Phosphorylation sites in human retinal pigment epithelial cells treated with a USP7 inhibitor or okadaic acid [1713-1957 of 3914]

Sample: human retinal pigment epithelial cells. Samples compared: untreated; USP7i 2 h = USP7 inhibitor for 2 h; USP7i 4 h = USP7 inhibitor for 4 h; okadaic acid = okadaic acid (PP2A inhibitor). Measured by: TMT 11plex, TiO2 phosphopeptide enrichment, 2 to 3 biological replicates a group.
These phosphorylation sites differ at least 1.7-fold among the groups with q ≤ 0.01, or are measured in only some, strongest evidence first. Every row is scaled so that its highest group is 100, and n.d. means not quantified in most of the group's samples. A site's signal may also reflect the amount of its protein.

| Symbol | Site | Accession | Name | untreated | USP7i 2 h | USP7i 4 h | okadaic acid |
| --- | --- | --- | --- | --- | --- | --- | --- |
| MAP1B | S1400 | P46821 | Microtubule-associated protein 1B | 95 | 100 | 81 | 41 |
| HDLBP | S904 | Q00341 | Vigilin | 29 | 63 | 65 | 100 |
| DDX3X | S605 | O00571 | ATP-dependent RNA helicase DDX3X | 30 | 31 | 41 | 100 |
| NAV3 | S354 | Q8IVL0 | Neuron navigator 3 | 30 | 46 | 50 | 100 |
| MAST4 | S1779 | O15021 | Microtubule-associated serine/threonine-protein kinase 4 | 40 | 100 | 95 | 51 |
| CIRBP | S130 | Q14011 | Cold-inducible RNA-binding protein | 29 | 45 | 73 | 100 |
| CEP170 | S633 | Q5SW79 | Centrosomal protein of 170 kDa | 53 | 47 | 49 | 100 |
| SYNJ1 | S830 | O43426 | Synaptojanin-1 | 54 | 35 | 34 | 100 |
| LUZP1 | S569 | Q86V48 | Leucine zipper protein 1 | 33 | 63 | 100 | 43 |
| AKT1 | S129 | P31749 | RAC-alpha serine/threonine-protein kinase | 100 | 72 | 51 | 40 |
| MAP7D1 | S366 | Q3KQU3 | MAP7 domain-containing protein 1 | 44 | 37 | 46 | 100 |
| HEATR6 | S336 | Q6AI08 | HEAT repeat-containing protein 6 | 42 | 57 | 79 | 100 |
| KRT8 | S410 | P05787 | Keratin, type II cytoskeletal 8 | 39 | 38 | 45 | 100 |
| EIF6 | S175 | P56537 | Eukaryotic translation initiation factor 6 | 38 | 42 | 51 | 100 |
| DDX50 | S613 | Q9BQ39 | ATP-dependent RNA helicase DDX50 | 42 | 100 | 88 | 53 |
| SPATS2 | S219 | Q86XZ4 | Spermatogenesis-associated serine-rich protein 2 | 39 | 45 | 55 | 100 |
| PRRX1 | S169 | P54821 | Paired mesoderm homeobox protein 1 | 40 | 35 | 51 | 100 |
| ARFGAP1 | S174 | Q8N6T3 | ADP-ribosylation factor GTPase-activating protein 1 | 47 | 41 | 39 | 100 |
| TCOF1 | S906 | Q13428 | Treacle protein | 100 | 47 | 44 | 69 |
| REPS1 | S272 | Q96D71 | RalBP1-associated Eps domain-containing protein 1 | 42 | 98 | 100 | 59 |
| PLEKHM1 | S435 | Q9Y4G2 | Pleckstrin homology domain-containing family M member 1 | 48 | 95 | 100 | 51 |
| MAP1B | S2016 | P46821 | Microtubule-associated protein 1B | 38 | 49 | 57 | 100 |
| AHNAK | S5769 | Q09666 | Neuroblast differentiation-associated protein AHNAK | 35 | 52 | 100 | 25 |
| UBE2J1 | S184 | Q9Y385 | Ubiquitin-conjugating enzyme E2 J1 | 44 | 86 | 100 | 94 |
| BAG3 | S268 | O95817 | BAG family molecular chaperone regulator 3 | 38 | 87 | 100 | 65 |
| SQSTM1 | S306 | Q13501 | Sequestosome-1 | 53 | 45 | 41 | 100 |
| BAZ2A | S1783 | Q9UIF9 | Bromodomain adjacent to zinc finger domain protein 2A | 100 | 82 | 78 | 46 |
| TNKS1BP1 | S851 | Q9C0C2 | 182 kDa tankyrase-1-binding protein | 79 | 55 | 42 | 100 |
| AP3D1 | S9 | O14617 | AP-3 complex subunit delta-1 | 44 | 73 | 81 | 100 |
| SYNE1 | S6230 | Q8NF91 | Nesprin-1 | 44 | 66 | 73 | 100 |
| BAZ1B | S349 | Q9UIG0 | Tyrosine-protein kinase BAZ1B | 100 | 40 | 51 | 71 |
| TRIP10 | S296 | Q15642 | Cdc42-interacting protein 4 | 100 | 61 | 44 | 53 |
| CEP170 | T664 | Q5SW79 | Centrosomal protein of 170 kDa | 45 | 73 | 100 | 97 |
| MTCL1 | S653 | Q9Y4B5 | Microtubule cross-linking factor 1 | 42 | 48 | 45 | 100 |
| NCDN | S2 | Q9UBB6 | Neurochondrin | 41 | 33 | 44 | 100 |
| SUMO3/SUMO4/SUMO2 | S27 | P55854 | Small ubiquitin-related modifier 3 | 37 | 57 | 100 | 56 |
| CEP128 | S950 | Q6ZU80 | Centrosomal protein of 128 kDa | 45 | 44 | 51 | 100 |
| PDS5B | T1370 | Q9NTI5 | Sister chromatid cohesion protein PDS5 homolog B | 100 | 63 | 55 | 44 |
| MARCKSL1 | S151 | P49006 | MARCKS-related protein | 40 | 58 | 100 | 54 |
| HSP90AB1 | S452 | P08238 | Heat shock protein HSP 90-beta | 37 | 81 | 100 | 46 |
| RBM15 | S109 | Q96T37 | RNA-binding protein 15 | 100 | 48 | 36 | 66 |
| LBR | S101 | Q14739 | Delta(14)-sterol reductase LBR | 47 | 51 | 50 | 100 |
| MAP4K4 | S805 | O95819 | Mitogen-activated protein kinase kinase kinase kinase 4 | 100 | 40 | 36 | 69 |
| LRRFIP1 | T295 | Q32MZ4 | Leucine-rich repeat flightless-interacting protein 1 | 44 | 47 | 42 | 100 |
| EHMT2 | S232 | Q96KQ7 | Histone-lysine N-methyltransferase EHMT2 | 47 | 46 | 43 | 100 |
| SACS | S2511 | Q9NZJ4 | Sacsin | 55 | 31 | 34 | 100 |
| SRSF10 | S106 | O75494 | Serine/arginine-rich splicing factor 10 | 64 | 38 | 45 | 100 |
| SHC1 | S139 | P29353 | SHC-transforming protein 1 | 39 | 64 | 73 | 100 |
| EIF4EBP1 | S112 | Q13541 | Eukaryotic translation initiation factor 4E-binding protein 1 | 50 | 40 | 48 | 100 |
| PRC1 | T481 | O43663 | Protein regulator of cytokinesis 1 | 41 | 55 | 100 | 31 |
| CREBBP | S2425 | Q92793 | CREB-binding protein | 39 | 39 | 53 | 100 |
| NAV1 | S488 | Q8NEY1 | Neuron navigator 1 | 40 | 46 | 55 | 100 |
| DPYSL3 | S518 | Q14195 | Dihydropyrimidinase-related protein 3 | 42 | 79 | 100 | 98 |
| TBC1D1 | S559 | Q86TI0 | TBC1 domain family member 1 | 45 | 38 | 38 | 100 |
| EPS15L1 | S255 | Q9UBC2 | Epidermal growth factor receptor substrate 15-like 1 | 100 | 82 | 68 | 45 |
| AHNAK | S3426 | Q09666 | Neuroblast differentiation-associated protein AHNAK | 32 | 100 | 73 | 72 |
| TUBB/TUBB4B/TUBB4A/… | S339 | P07437 | Tubulin beta chain | 33 | 58 | 100 | 44 |
| RBM7 | S137 | Q9Y580 | RNA-binding protein 7 | 42 | 99 | 98 | 100 |
| NR3C1 | S134 | P04150 | Glucocorticoid receptor | 41 | 89 | 84 | 100 |
| KRT8 | S37 | P05787 | Keratin, type II cytoskeletal 8 | 29 | 37 | 49 | 100 |
| RACGAP1 | S214 | Q9H0H5 | Rac GTPase-activating protein 1 | 45 | 40 | 41 | 100 |
| VIM | S438 | P08670 | Vimentin | 53 | 45 | 47 | 100 |
| GPSM1 | S445 | Q86YR5 | G-protein-signaling modulator 1 | 41 | 47 | 45 | 100 |
| BAZ1B | S345 | Q9UIG0 | Tyrosine-protein kinase BAZ1B | 100 | 43 | 40 | 68 |
| PNN | S381 | Q9H307 | Pinin | 46 | 77 | 100 | 42 |
| HNRNPK | S379 | P61978 | Heterogeneous nuclear ribonucleoprotein K | 38 | 57 | 62 | 100 |
| FNBP1 | S296 | Q96RU3 | Formin-binding protein 1 | 100 | 89 | 80 | 41 |
| ACAP2 | S384 | Q15057 | Arf-GAP with coiled-coil, ANK repeat and PH domain-containing protein 2 | 74 | 56 | 44 | 100 |
| RFLNB | S6 | Q8N5W9 | Refilin-B | 40 | 53 | 48 | 100 |
| WIZ | S1480 | O95785 | Protein Wiz | 35 | 42 | 36 | 100 |
| EPHA2 | S897 | P29317 | Ephrin type-A receptor 2 | 43 | 48 | 56 | 100 |
| TK1 | S13 | P04183 | Thymidine kinase, cytosolic | 100 | 44 | 45 | 66 |
| HSPB1 | S83 | P04792 | Heat shock protein beta-1 | 39 | 61 | 85 | 100 |
| MLF2 | S216 | Q15773 | Myeloid leukemia factor 2 | 45 | 81 | 100 | 71 |
| LRSAM1 | S499 | Q6UWE0 | E3 ubiquitin-protein ligase LRSAM1 | 42 | 39 | 38 | 100 |
| PCBP1 | T255 | Q15365 | Poly(rC)-binding protein 1 | 28 | 43 | 58 | 100 |
| NAV3 | S1189 | Q8IVL0 | Neuron navigator 3 | 46 | 76 | 96 | 100 |
| NEXN | S226 | Q0ZGT2 | Nexilin | 56 | 35 | 44 | 100 |
| ZYX | S303 | Q15942 | Zyxin | 49 | 48 | 54 | 100 |
| NUMA1 | S1840 | Q14980 | Nuclear mitotic apparatus protein 1 | 39 | 44 | 52 | 100 |
| CDC42BPB | T676 | Q9Y5S2 | Serine/threonine-protein kinase MRCK beta | 47 | 42 | 51 | 100 |
| MAP4 | S1073 | P27816 | Microtubule-associated protein 4 | 44 | 56 | 65 | 100 |
| LMO7 | S221 | Q8WWI1 | LIM domain only protein 7 | 59 | 50 | 46 | 100 |
| RRBP1 | S604 | Q9P2E9 | Ribosome-binding protein 1 | 40 | 49 | 47 | 100 |
| TRIM28 | S473 | Q13263 | Transcription intermediary factor 1-beta | 45 | 68 | 65 | 100 |
| HP1BP3 | T461 | Q5SSJ5 | Heterochromatin protein 1-binding protein 3 | 100 | 55 | 53 | 41 |
| VAPB | S156 | O95292 | Vesicle-associated membrane protein-associated protein B/C | 48 | 41 | 52 | 100 |
| RPL26 | T139 | P61254 | Large ribosomal subunit protein uL24 | 47 | 100 | 95 | 98 |
| GTF2I | S103 | P78347 | General transcription factor II-I | 45 | 48 | 46 | 100 |
| NOP58 | S502 | Q9Y2X3 | Nucleolar protein 58 | 100 | 48 | 42 | 71 |
| TNKS1BP1 | S1091 | Q9C0C2 | 182 kDa tankyrase-1-binding protein | 51 | 49 | 32 | 100 |
| UBAP2L | S604 | Q14157 | Ubiquitin-associated protein 2-like | 44 | 48 | 48 | 100 |
| SMTN | S301 | P53814 | Smoothelin | 27 | 46 | 100 | 62 |
| DARS2 | T219 | Q6PI48 | Aspartate--tRNA ligase, mitochondrial | 100 | 34 | 33 | 50 |
| GPRIN1 | S704 | Q7Z2K8 | G protein-regulated inducer of neurite outgrowth 1 | 100 | 45 | 49 | 98 |
| NCOA6 | S2043 | Q14686 | Nuclear receptor coactivator 6 | 38 | 49 | 51 | 100 |
| POLR3C | S205 | Q9BUI4 | DNA-directed RNA polymerase III subunit RPC3 | 47 | 58 | 65 | 100 |
| AMPD2 | S154 | Q01433 | AMP deaminase 2 | 48 | 39 | 42 | 100 |
| MAPK1 | T185 | P28482 | Mitogen-activated protein kinase 1 | 44 | 60 | 51 | 100 |
| RPP30 | S251 | P78346 | Ribonuclease P protein subunit p30 | 61 | 39 | 42 | 100 |
| SRRM2 | S1517 | Q9UQ35 | Serine/arginine repetitive matrix protein 2 | 100 | 61 | 47 | 41 |
| BAG3 | S274 | O95817 | BAG family molecular chaperone regulator 3 | 50 | 58 | 64 | 100 |
| GAS2L1 | T220 | Q99501 | GAS2-like protein 1 | 100 | 53 | 42 | 43 |
| SZRD1 | S107 | Q7Z422 | SUZ RNA-binding domain-containing | 48 | 86 | 92 | 100 |
| HDAC1 | S421 and/or S423 | Q13547 | Histone deacetylase 1 | 100 | 46 | 40 | 70 |
| H1-2 | S36 | P16403 | Histone H1.2 | 34 | 86 | 100 | 55 |
| CEP55 | S436 | Q53EZ4 | Centrosomal protein of 55 kDa | 49 | 37 | 41 | 100 |
| USP10 | S226 | Q14694 | Ubiquitin carboxyl-terminal hydrolase 10 | 27 | 39 | 47 | 100 |
| WDR33 | T1166 | Q9C0J8 | pre-mRNA 3' end processing protein WDR33 | 40 | 58 | 63 | 100 |
| RECQL | S636 | P46063 | ATP-dependent DNA helicase Q1 | 36 | 51 | 72 | 100 |
| CD2AP | T254 | Q9Y5K6 | CD2-associated protein | 45 | 100 | 90 | 89 |
| EIF2B4 | T86 | Q9UI10 | Translation initiation factor eIF2B subunit delta | 38 | 39 | 39 | 100 |
| TNKS1BP1 | S435 | Q9C0C2 | 182 kDa tankyrase-1-binding protein | 49 | 65 | 65 | 100 |
| HNRNPM | S575 | P52272 | Heterogeneous nuclear ribonucleoprotein M | 43 | 49 | 55 | 100 |
| ARHGAP5 | S590 | Q13017 | Rho GTPase-activating protein 5 | 64 | 47 | 42 | 100 |
| DENND5B | S1076 | Q6ZUT9 | DENN domain-containing protein 5B | 37 | 62 | 100 | 55 |
| ABI2 | S233 | Q9NYB9 | Abl interactor 2 | 34 | 71 | 77 | 100 |
| KANSL3 | S511 and/or S515 | Q9P2N6 | KAT8 regulatory NSL complex subunit 3 | 36 | 72 | 100 | 60 |
| ADAR | T601 | P55265 | Double-stranded RNA-specific adenosine deaminase | 47 | 94 | 96 | 100 |
| RTN4 | S13 | Q9NQC3 | Reticulon-4 | 47 | 57 | 70 | 100 |
| NCL | T121 | P19338 | Nucleolin | 88 | 100 | 97 | 40 |
| PLEKHG3 | S488 | A1L390 | Pleckstrin homology domain-containing family G member 3 | 100 | 94 | 67 | 38 |
| TAF15 | S438 | Q92804 | TATA-binding protein-associated factor 2N | 65 | 45 | 47 | 100 |
| HNRNPA1 | S199 | P09651 | Heterogeneous nuclear ribonucleoprotein A1 | 42 | 64 | 71 | 100 |
| NOLC1 | S456 | Q14978 | Nucleolar and coiled-body phosphoprotein 1 | 22 | 43 | 100 | 30 |
| PHF3 | S680 | Q92576 | PHD finger protein 3 | 44 | 60 | 67 | 100 |
| CFL1 | S160 | P23528 | Cofilin-1 | 37 | 63 | 100 | 37 |
| DOCK7 | S888 | Q96N67 | Dedicator of cytokinesis protein 7 | 41 | 40 | 38 | 100 |
| SF3B1 | T211 | O75533 | Splicing factor 3B subunit 1 | 54 | 49 | 50 | 100 |
| MATR3 | T150 | P43243 | Matrin-3 | 43 | 66 | 85 | 100 |
| PTRH2 | S57 | Q9Y3E5 | Peptidyl-tRNA hydrolase 2, mitochondrial | 64 | 43 | 40 | 100 |
| CTNND1 | S252 | O60716 | Catenin delta-1 | 44 | 64 | 100 | 80 |
| ANLN | S642 | Q9NQW6 | Anillin | 37 | 61 | 100 | 56 |
| USP37 | S138 | Q86T82 | Ubiquitin carboxyl-terminal hydrolase 37 | 42 | 73 | 94 | 100 |
| CEP170 | S636 | Q5SW79 | Centrosomal protein of 170 kDa | 51 | 51 | 50 | 100 |
| DBN1 | S599 | Q16643 | Drebrin | 42 | 36 | 54 | 100 |
| FNBP1L | T293 | Q5T0N5 | Formin-binding protein 1-like | 66 | 55 | 47 | 100 |
| WWC3 | S1051 | Q9ULE0 | Protein WWC3 | 100 | 85 | 68 | 40 |
| PPP1R13L | S292 | Q8WUF5 | RelA-associated inhibitor | 39 | 59 | 74 | 100 |
| PRR11 | S242 | Q96HE9 | Proline-rich protein 11 | 46 | 38 | 43 | 100 |
| CCDC88A | S1702 | Q3V6T2 | Girdin | 47 | 82 | 100 | 46 |
| EPHB2 | S776 | P29323 | Ephrin type-B receptor 2 | 63 | 95 | 100 | 48 |
| CENPO | S35 | Q9BU64 | Centromere protein O | 47 | 57 | 71 | 100 |
| WNK1 | S170 | Q9H4A3 | Serine/threonine-protein kinase WNK1 | 38 | 55 | 59 | 100 |
| NOP56 | S537 | O00567 | Nucleolar protein 56 | 41 | 100 | 96 | 56 |
| AKAP11 | S1242 | Q9UKA4 | A-kinase anchor protein 11 | 47 | 52 | 53 | 100 |
| MYH9 | S1808 | P35579 | Myosin-9 | 27 | 45 | 30 | 100 |
| SVIL | S961 | O95425 | Supervillin | 75 | 34 | 46 | 100 |
| FERMT2 | S666 | Q96AC1 | Fermitin family homolog 2 | 69 | 50 | 42 | 100 |
| KLC2 | S445 | Q9H0B6 | Kinesin light chain 2 | 47 | 42 | 37 | 100 |
| BCLAF1 | S315 | Q9NYF8 | Bcl-2-associated transcription factor 1 | 40 | 55 | 61 | 100 |
| MICALL1 | S309 | Q8N3F8 | MICAL-like protein 1 | 48 | 52 | 53 | 100 |
| PCBP1 | S111 | Q15365 | Poly(rC)-binding protein 1 | 37 | 55 | 100 | 31 |
| EFHD2 | S74 | Q96C19 | EF-hand domain-containing protein D2 | 44 | 51 | 50 | 100 |
| AKT1 | S124 | P31749 | RAC-alpha serine/threonine-protein kinase | 100 | 69 | 51 | 42 |
| CCNL1 | S335 | Q9UK58 | Cyclin-L1 | 100 | 66 | 38 | 35 |
| WASHC2A/WASHC2C | S728 | Q641Q2 | WASH complex subunit 2A | 73 | 89 | 100 | 44 |
| RIN1 | S333 | Q13671 | Ras and Rab interactor 1 | 100 | 56 | 48 | 81 |
| DLC1 | S856 | Q96QB1 | Rho GTPase-activating protein 7 | 75 | 100 | 92 | 42 |
| SF3B1 | S129 | O75533 | Splicing factor 3B subunit 1 | 98 | 49 | 40 | 100 |
| ACIN1 | S243 | Q9UKV3 | Apoptotic chromatin condensation inducer in the nucleus | 65 | 46 | 45 | 100 |
| PAWR | S108 | Q96IZ0 | PRKC apoptosis WT1 regulator protein | 37 | 49 | 38 | 100 |
| ASAP1 | S1008 | Q9ULH1 | Arf-GAP with SH3 domain, ANK repeat and PH domain-containing protein 1 | 50 | 100 | 95 | 75 |
| SRSF9 | S193 | Q13242 | Serine/arginine-rich splicing factor 9 | 100 | 66 | 41 | 87 |
| CLINT1 | T308 | Q14677 | Clathrin interactor 1 | 46 | 42 | 42 | 100 |
| EIF4G2 | T508 | P78344 | Eukaryotic translation initiation factor 4 gamma 2 | 44 | 67 | 83 | 100 |
| AP3D1 | S632 and/or S634 | O14617 | AP-3 complex subunit delta-1 | 100 | 63 | 47 | 41 |
| MICALL1 | S740 | Q8N3F8 | MICAL-like protein 1 | 34 | 86 | 100 | 80 |
| AKAP11 | S444 | Q9UKA4 | A-kinase anchor protein 11 | 50 | 48 | 47 | 100 |
| TNKS1BP1 | S1652 | Q9C0C2 | 182 kDa tankyrase-1-binding protein | 32 | 47 | 40 | 100 |
| NEMF | S798 | O60524 | Ribosome quality control complex subunit NEMF | 37 | 59 | 65 | 100 |
| TBC1D4 | S566 | O60343 | TBC1 domain family member 4 | 39 | 76 | 87 | 100 |
| PLRG1 | S119 | O43660 | Pleiotropic regulator 1 | 41 | 75 | 94 | 100 |
| CIT | S433 | O14578 | Citron Rho-interacting kinase | 49 | 44 | 53 | 100 |
| RPP38 | S253 | P78345 | Ribonuclease P protein subunit p38 | 43 | 76 | 90 | 100 |
| AUP1 | T367 | Q9Y679 | Lipid droplet-regulating VLDL assembly factor AUP1 | 33 | 56 | 66 | 100 |
| KDM3B | T1307 | Q7LBC6 | Lysine-specific demethylase 3B | 34 | 55 | 100 | 57 |
| SCAF11 | S1127 | Q99590 | Protein SCAF11 | 42 | 46 | 70 | 100 |
| HNRNPH2 | S63 | P55795 | Heterogeneous nuclear ribonucleoprotein H2 | 41 | 61 | 100 | 51 |
| PXN | S126 | P49023 | Paxillin | 50 | 96 | 100 | 47 |
| LRRFIP1 | S766 | Q32MZ4 | Leucine-rich repeat flightless-interacting protein 1 | 60 | 49 | 44 | 100 |
| GSK3B | S25 | P49841 | Glycogen synthase kinase-3 beta | 48 | 36 | 54 | 100 |
| TUBB | T55 | P07437 | Tubulin beta chain | 35 | 63 | 100 | 35 |
| EIF5 | S8 | P55010 | Eukaryotic translation initiation factor 5 | 39 | 38 | 42 | 100 |
| NUP214 | S657 | P35658 | Nuclear pore complex protein Nup214 | 46 | 67 | 73 | 100 |
| AHNAK | S1010 | Q09666 | Neuroblast differentiation-associated protein AHNAK | 31 | 48 | 100 | 50 |
| ARFGAP3 | S455 | Q9NP61 | ADP-ribosylation factor GTPase-activating protein 3 | 33 | 64 | 100 | 81 |
| UBAP2L | S43 | Q14157 | Ubiquitin-associated protein 2-like | 40 | 48 | 47 | 100 |
| AKAP12 | S627 | Q02952 | A-kinase anchor protein 12 | 100 | 64 | 46 | 58 |
| MALT1 | S42 | Q9UDY8 | Mucosa-associated lymphoid tissue lymphoma translocation protein 1 | 47 | 85 | 100 | 56 |
| TOMM34 | S8 | Q15785 | Mitochondrial import receptor subunit TOM34 | 33 | 39 | 100 | 85 |
| TJP2 | S440 | Q9UDY2 | Tight junction protein 2 | 38 | 54 | 56 | 100 |
| MIA3 | S1906 | Q5JRA6 | Transport and Golgi organization protein 1 homolog | 100 | 48 | 42 | 70 |
| SSH1 | S834 | Q8WYL5 | Protein phosphatase Slingshot homolog 1 | 59 | 45 | 44 | 100 |
| GBF1 | S1319 | Q92538 | Golgi-specific brefeldin A-resistance guanine nucleotide exchange factor 1 | 100 | 80 | 89 | 47 |
| ZBTB38 | S1153 | Q8NAP3 | Zinc finger and BTB domain-containing protein 38 | 43 | 73 | 74 | 100 |
| DOCK5 | S1656 | Q9H7D0 | Dedicator of cytokinesis protein 5 | 42 | 48 | 48 | 100 |
| PPP2R5E | S30 | Q16537 | Serine/threonine-protein phosphatase 2A 56 kDa regulatory subunit epsilon isoform | 100 | 86 | 69 | 49 |
| STIM2 | S626 | Q9P246 | Stromal interaction molecule 2 | 100 | 77 | 60 | 42 |
| MTDH | S568 | Q86UE4 | Protein LYRIC | 84 | 47 | 49 | 100 |
| DPYSL2 | S522 | Q16555 | Dihydropyrimidinase-related protein 2 | 43 | 78 | 99 | 100 |
| LSG1 | S11 | Q9H089 | Large subunit GTPase 1 homolog | 48 | 47 | 49 | 100 |
| CCDC86 | S58 | Q9H6F5 | Coiled-coil domain-containing protein 86 | 100 | 59 | 47 | 67 |
| OXR1 | S201 | Q8N573 | Oxidation resistance protein 1 | 40 | 54 | 58 | 100 |
| DLG5 | S1795 | Q8TDM6 | Disks large homolog 5 | 100 | 54 | 46 | 79 |
| U2SURP | S946 and/or S948 | O15042 | U2 snRNP-associated SURP motif-containing protein | 100 | 88 | 91 | 48 |
| STAU2 | T488 and/or S492 | Q9NUL3 | Double-stranded RNA-binding protein Staufen homolog 2 | 45 | 46 | 49 | 100 |
| RANBP2 | S2526 | P49792 | E3 SUMO-protein ligase RanBP2 | 41 | 49 | 67 | 100 |
| TJP1 | S992 | Q07157 | Tight junction protein 1 | 46 | 47 | 41 | 100 |
| FXR1 | S409 | P51114 | RNA-binding protein FXR1 | 84 | 100 | 95 | 43 |
| PUS7 | T610 | Q96PZ0 | Pseudouridylate synthase 7 homolog | 46 | 77 | 100 | 40 |
| LASP1 | T104 | Q14847 | LIM and SH3 domain protein 1 | 38 | 40 | 49 | 100 |
| CDV3 | S107 | Q9UKY7 | Protein CDV3 homolog | 46 | 73 | 79 | 100 |
| TRIP10 | S304 | Q15642 | Cdc42-interacting protein 4 | 77 | 55 | 31 | 100 |
| CEP250 | S1295 | Q9BV73 | Centrosome-associated protein CEP250 | 40 | 69 | 79 | 100 |
| RECQL | S602 | P46063 | ATP-dependent DNA helicase Q1 | 38 | 63 | 88 | 100 |
| ARAP3 | S1338 | Q8WWN8 | Arf-GAP with Rho-GAP domain, ANK repeat and PH domain-containing protein 3 | 37 | 40 | 47 | 100 |
| TAOK1 | S421 | Q7L7X3 | Serine/threonine-protein kinase TAO1 | 100 | 52 | 54 | 51 |
| RPL18 | S130 | Q07020 | Large ribosomal subunit protein eL18 | 28 | 64 | 100 | 38 |
| RANBP2 | T1144 | P49792 | E3 SUMO-protein ligase RanBP2 | 37 | 39 | 57 | 100 |
| PLEC | S1721 | Q15149 | Plectin | 47 | 73 | 81 | 100 |
| TUBB/TUBB4B/TUBB4A/… | S95 | P07437 | Tubulin beta chain | 65 | 74 | 100 | 33 |
| ZNF800 | S336 | Q2TB10 | Zinc finger protein 800 | 100 | 55 | 39 | 48 |
| MAP2 | T1628 and/or T1631 | P11137 | Microtubule-associated protein 2 | 50 | 45 | 63 | 100 |
| ACIN1 | S825 | Q9UKV3 | Apoptotic chromatin condensation inducer in the nucleus | 44 | 60 | 51 | 100 |
| CASP4 | S274 | P49662 | Caspase-4 | 43 | 45 | 44 | 100 |
| KPNA3 | S6 | O00505 | Importin subunit alpha-4 | 57 | 46 | 48 | 100 |
| ASB1 | S15 | Q9Y576 | Ankyrin repeat and SOCS box protein 1 | 45 | 38 | 41 | 100 |
| LUZP1 | S57 | Q86V48 | Leucine zipper protein 1 | 100 | 33 | 41 | 40 |
| KIAA1217 | S1739 | Q5T5P2 | Sickle tail protein homolog | 37 | 97 | 100 | 87 |
| ARHGEF28 | S535 | Q8N1W1 | Rho guanine nucleotide exchange factor 28 | 50 | 44 | 49 | 100 |
| OPTN | T525 | Q96CV9 | Optineurin | 51 | 49 | 48 | 100 |
| OTUD7B/OTUD7A | S501 | Q6GQQ9 | OTU domain-containing protein 7B | 43 | 60 | 82 | 100 |
| SF1 | T26 | Q15637 | Splicing factor 1 | 42 | 44 | 60 | 100 |
| MARK3 | S411 and/or S412 | P27448 | MAP/microtubule affinity-regulating kinase 3 | 26 | 100 | 71 | 64 |
| ADNP | S736 | Q9H2P0 | Activity-dependent neuroprotector homeobox protein | 39 | 48 | 54 | 100 |
| USP5 | T623 | P45974 | Ubiquitin carboxyl-terminal hydrolase 5 | 47 | 94 | 100 | 68 |
| NUP153 | S192 | P49790 | Nuclear pore complex protein Nup153 | 100 | 75 | 49 | 33 |
| SH3PXD2A | S651 | Q5TCZ1 | SH3 and PX domain-containing protein 2A | 48 | 63 | 39 | 100 |
| DKC1 | S21 | O60832 | H/ACA ribonucleoprotein complex subunit DKC1 | 64 | 52 | 38 | 100 |
| UBA1 | S835 | P22314 | Ubiquitin-like modifier-activating enzyme 1 | 39 | 60 | 100 | 45 |
| TRIP12 | S1016 | Q14669 | E3 ubiquitin-protein ligase TRIP12 | 100 | 63 | 60 | 47 |
| DCP2 | S329 | Q8IU60 | m7GpppN-mRNA hydrolase | 34 | 72 | 100 | 64 |
| MAP3K7 | S459 | O43318 | Mitogen-activated protein kinase kinase kinase 7 | 43 | 94 | 100 | 80 |
| TNIK | T676 and/or S680 | Q9UKE5 | TRAF2 and NCK-interacting protein kinase | 42 | 43 | 46 | 100 |